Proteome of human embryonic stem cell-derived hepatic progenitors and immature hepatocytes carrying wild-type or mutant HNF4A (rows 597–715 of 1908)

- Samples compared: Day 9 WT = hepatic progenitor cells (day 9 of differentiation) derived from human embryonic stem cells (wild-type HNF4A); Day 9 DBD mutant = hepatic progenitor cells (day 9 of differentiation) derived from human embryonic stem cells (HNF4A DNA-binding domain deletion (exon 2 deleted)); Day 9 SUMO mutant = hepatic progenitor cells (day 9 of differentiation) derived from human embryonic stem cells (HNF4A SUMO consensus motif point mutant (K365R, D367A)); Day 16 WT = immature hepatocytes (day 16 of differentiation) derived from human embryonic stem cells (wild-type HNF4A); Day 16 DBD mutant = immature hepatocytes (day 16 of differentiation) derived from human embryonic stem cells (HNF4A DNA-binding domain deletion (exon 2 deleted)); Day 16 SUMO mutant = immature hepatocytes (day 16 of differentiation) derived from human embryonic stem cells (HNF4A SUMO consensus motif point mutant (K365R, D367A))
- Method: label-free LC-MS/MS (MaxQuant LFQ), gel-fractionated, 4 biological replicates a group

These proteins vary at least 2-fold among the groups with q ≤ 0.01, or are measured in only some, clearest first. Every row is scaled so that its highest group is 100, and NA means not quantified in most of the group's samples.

gene,accession,protein,Day 9 WT,Day 9 DBD mutant,Day 9 SUMO mutant,Day 16 WT,Day 16 DBD mutant,Day 16 SUMO mutant
DFFA,O00273,DNA fragmentation factor subunit alpha,73,100,75,33,67,48
S100P,P25815,Protein S100-P,NA,NA,NA,44,100,29
MPC2,O95563,Mitochondrial pyruvate carrier 2,53,23,45,100,21,50
DSG2,Q14126,Desmoglein-2,24,29,NA,70,100,85
DLST,P36957,"Dihydrolipoyllysine-residue succinyltransferase component of 2-oxoglutarate dehydrogenase complex, mitochondrial",51,31,48,100,49,76
NQO1,P15559,NAD(P)H dehydrogenase [quinone] 1,24,NA,100,17,33,NA
RCC2,Q9P258,Protein RCC2,37,100,37,35,55,36
RPAP1,Q9BWH6,RNA polymerase II-associated protein 1,73,100,74,16,26,NA
CCAR1,Q8IX12,Cell division cycle and apoptosis regulator protein 1,62,100,52,21,14,19
DDX17,Q92841,Probable ATP-dependent RNA helicase DDX17,92,100,98,34,61,55
RPL30,P62888,Large ribosomal subunit protein eL30,66,62,100,22,38,32
ALDH18A1,P54886,Delta-1-pyrroline-5-carboxylate synthase,86,47,81,100,37,71
PTPRF,P10586,Receptor-type tyrosine-protein phosphatase F,66,30,19,100,21,81
PDIA4,P13667,Protein disulfide-isomerase A4,100,46,82,77,40,54
RUVBL2,Q9Y230,RuvB-like 2,62,100,65,28,48,38
UBLCP1,Q8WVY7,Ubiquitin-like domain-containing CTD phosphatase 1,57,100,60,34,58,40
MTAP,Q13126,S-methyl-5'-thioadenosine phosphorylase,56,100,55,33,76,40
NUDT4,Q9NZJ9,Diphosphoinositol polyphosphate phosphohydrolase 2,33,100,40,55,76,75
ARL3,P36405,ADP-ribosylation factor-like protein 3,60,100,66,25,47,34
AHCYL1,O43865,S-adenosylhomocysteine hydrolase-like protein 1,86,94,100,29,44,49
PDCD10,Q9BUL8,Programmed cell death protein 10,26,33,28,80,100,41
NTPCR,Q9BSD7,Cancer-related nucleoside-triphosphatase,61,100,71,29,81,43
REEP5,Q00765,Receptor expression-enhancing protein 5,60,38,46,90,78,100
ABCC10,Q5T3U5,ATP-binding cassette sub-family C member 10,25,30,22,100,56,76
TUBA1C,Q9BQE3,Tubulin alpha-1C chain,65,100,86,40,76,65
SAR1A,Q9NR31,Small COPII coat GTPase SAR1A,89,41,100,39,33,34
CTNNB1,P35222,Catenin beta-1,56,44,39,90,92,100
PHGDH,O43175,D-3-phosphoglycerate dehydrogenase,44,58,41,96,100,89
RAB29,O14966,Ras-related protein Rab-7L1,23,NA,19,100,21,38
HINT1,P49773,Adenosine 5'-monophosphoramidase HINT1,38,37,27,54,100,58
VPS13C,Q709C8,Intermembrane lipid transfer protein VPS13C,45,51,35,100,59,85
PRRC2C,Q9Y520,Protein PRRC2C,87,69,100,38,54,47
RPS3,P23396,Small ribosomal subunit protein uS3,79,69,100,37,43,45
FBL,P22087,rRNA 2'-O-methyltransferase fibrillarin,100,82,92,22,38,34
GOLM1,Q8NBJ4,Golgi membrane protein 1,100,80,94,76,17,27
RP2,O75695,Protein XRP2,NA,39,26,100,66,77
TNKS1BP1,Q9C0C2,182 kDa tankyrase-1-binding protein,42,54,46,81,58,100
HSPA5,P11021,Endoplasmic reticulum chaperone BiP,100,41,84,84,65,62
GLRX5,Q86SX6,"Glutaredoxin-related protein 5, mitochondrial",88,30,65,100,37,81
ACTN1,P12814,Alpha-actinin-1,40,47,54,85,97,100
SPAG9,O60271,C-Jun-amino-terminal kinase-interacting protein 4,52,37,54,100,90,85
ATP11C,Q8NB49,Phospholipid-transporting ATPase IG,29,100,60,39,54,33
HCCS,P53701,Holocytochrome c-type synthase,96,62,82,100,29,84
COPG1,Q9Y678,Coatomer subunit gamma-1,97,49,100,41,53,43
EFL1,Q7Z2Z2,Elongation factor-like GTPase 1,51,100,NA,NA,13,NA
ATP5F1B,P06576,"ATP synthase F(1) complex subunit beta, mitochondrial",59,32,46,100,37,71
NPC2,P61916,NPC intracellular cholesterol transporter 2,27,47,32,100,42,69
PRKCSH,P14314,Glucosidase 2 subunit beta,73,37,56,100,48,69
GCLC,P48506,Glutamate--cysteine ligase catalytic subunit,41,34,52,72,100,65
TMEM214,Q6NUQ4,Transmembrane protein 214,100,33,76,81,38,81
RMDN1,Q96DB5,Regulator of microtubule dynamics protein 1,32,21,20,100,42,40
WDR44,Q5JSH3,WD repeat-containing protein 44,70,100,28,22,37,NA
AGPAT1,Q99943,1-acyl-sn-glycerol-3-phosphate acyltransferase alpha,100,26,84,67,28,37
MID1IP1,Q9NPA3,Mid1-interacting protein 1,78,46,100,38,NA,29
PTK7,Q13308,Inactive tyrosine-protein kinase 7,54,100,27,25,35,41
LRRC59,Q96AG4,Leucine-rich repeat-containing protein 59,91,43,100,26,64,51
SUPT5H,O00267,Transcription elongation factor SPT5,77,100,31,27,38,29
AGMAT,Q9BSE5,"Guanidino acid hydrolase, mitochondrial",89,NA,38,100,NA,28
MSH2,P43246,DNA mismatch repair protein Msh2,89,100,71,31,55,35
FKBP10,Q96AY3,Peptidyl-prolyl cis-trans isomerase FKBP10,100,63,91,52,36,52
CISD1,Q9NZ45,CDGSH iron-sulfur domain-containing protein 1,56,53,100,76,25,46
DHX29,Q7Z478,ATP-dependent RNA helicase DHX29,57,32,100,NA,NA,16
PYCARD,Q9ULZ3,Apoptosis-associated speck-like protein containing a CARD,43,100,44,NA,NA,15
MYL6,P60660,Myosin light polypeptide 6,46,51,23,83,100,81
LRRC47,Q8N1G4,Leucine-rich repeat-containing protein 47,89,100,93,30,62,48
ASPH,Q12797,Aspartyl/asparaginyl beta-hydroxylase,54,35,55,100,100,99
OPA1,O60313,"Dynamin-like GTPase OPA1, mitochondrial",72,65,69,98,28,100
ANXA2/ANXA2P2,P07355,Annexin A2,56,46,52,100,62,99
CALU,O43852,Calumenin,72,32,54,87,75,100
RPL10A,P62906,Large ribosomal subunit protein uL1,100,74,99,27,41,33
SF3B2,Q13435,Splicing factor 3B subunit 2,76,100,49,43,41,42
UGT3A1,Q6NUS8,UDP-glucuronosyltransferase 3A1,29,100,77,NA,NA,NA
ATP5IF1,Q9UII2,"ATPase inhibitor, mitochondrial",42,23,30,100,62,81
ATP6V1B2,P21281,"V-type proton ATPase subunit B, brain isoform",62,39,48,100,58,70
UBE2I,P63279,SUMO-conjugating enzyme UBC9,41,100,52,32,71,46
RAB35,Q15286,Ras-related protein Rab-35,31,54,32,100,90,77
PMPCB,O75439,Mitochondrial-processing peptidase subunit beta,72,28,49,100,53,95
GBF1,Q92538,Golgi-specific brefeldin A-resistance guanine nucleotide exchange factor 1,100,43,94,85,46,71
SUGT1,Q9Y2Z0,Protein SGT1 homolog,81,100,76,38,53,51
SLC2A1,P11166,"Solute carrier family 2, facilitated glucose transporter member 1",100,24,34,38,65,71
TBC1D13,Q9NVG8,TBC1 domain family member 13,50,100,69,26,34,31
ANXA7,P20073,Annexin A7,39,46,35,100,71,84
GSTA1,P08263,Glutathione S-transferase A1,34,26,34,100,39,84
PTS,Q03393,6-pyruvoyl tetrahydrobiopterin synthase,19,25,NA,44,100,67
HMGB1/HMGB1P1,P09429,High mobility group protein B1,62,100,57,40,76,48
ABRACL,Q9P1F3,Costars family protein ABRACL,24,100,36,29,63,38
BIRC6,Q9NR09,Dual E2 ubiquitin-conjugating enzyme/E3 ubiquitin-protein ligase BIRC6,84,63,100,41,23,35
UNC119B,A6NIH7,Protein unc-119 homolog B,68,100,70,26,43,30
ILF3,Q12906,Interleukin enhancer-binding factor 3,62,100,79,34,46,70
STMN1,P16949,Stathmin,37,100,32,35,81,64
SELENOS,Q9BQE4,Selenoprotein S,100,47,91,44,26,51
CTNND1,O60716,Catenin delta-1,47,40,38,70,77,100
HNRNPC,P07910,Heterogeneous nuclear ribonucleoproteins C1/C2,100,74,91,50,36,84
GAMT,Q14353,Guanidinoacetate N-methyltransferase,100,26,95,92,24,28
S100A11,P31949,Protein S100-A11,36,88,35,42,100,72
TOMM40,O96008,Mitochondrial import receptor subunit TOM40 homolog,36,25,28,100,30,23
LXN,Q9BS40,Latexin,35,100,43,22,52,NA
EDF1,O60869,Endothelial differentiation-related factor 1,50,48,32,76,100,70
IHH,Q14623,Indian hedgehog protein,100,26,89,24,NA,24
AGPAT3,Q9NRZ7,1-acyl-sn-glycerol-3-phosphate acyltransferase gamma,48,23,59,100,37,48
HSD17B2,P37059,17-beta-hydroxysteroid dehydrogenase type 2,55,NA,20,100,NA,36
NDUFB10,O96000,NADH dehydrogenase [ubiquinone] 1 beta subcomplex subunit 10,75,44,81,100,33,53
NUP160,Q12769,Nuclear pore complex protein Nup160,100,71,75,89,23,36
ITGA5,P08648,Integrin alpha-5,61,61,34,98,44,100
ANXA6,E5RK69,Annexin,97,79,100,80,41,68
CUTA,O60888,Protein CutA,36,41,32,74,100,91
PTPN14,Q15678,Tyrosine-protein phosphatase non-receptor type 14,23,100,NA,NA,NA,NA
RAN,P62826,GTP-binding nuclear protein Ran,57,100,63,38,80,57
FUS,P35637,RNA-binding protein FUS,81,100,81,34,50,61
CYP27A1,Q02318,"Sterol 26-hydroxylase, mitochondrial",100,31,90,68,NA,53
CALD1,Q05682,Caldesmon,49,42,56,83,72,100
MMP14,P50281,Matrix metalloproteinase-14,23,40,44,94,94,100
ME1,P48163,NADP-dependent malic enzyme,27,33,33,52,100,62
TOMM22,Q9NS69,Mitochondrial import receptor subunit TOM22 homolog,36,26,30,100,45,40
HCFC1,P51610,Host cell factor 1,58,100,32,33,36,37
DDAH1,O94760,"N(G),N(G)-dimethylarginine dimethylaminohydrolase 1",32,85,39,39,100,59
NES,P48681,Nestin,49,24,47,75,49,100
PYGB,P11216,"Glycogen phosphorylase, brain form",43,51,55,71,100,87
MAP4,P27816,Microtubule-associated protein 4,37,68,54,67,100,70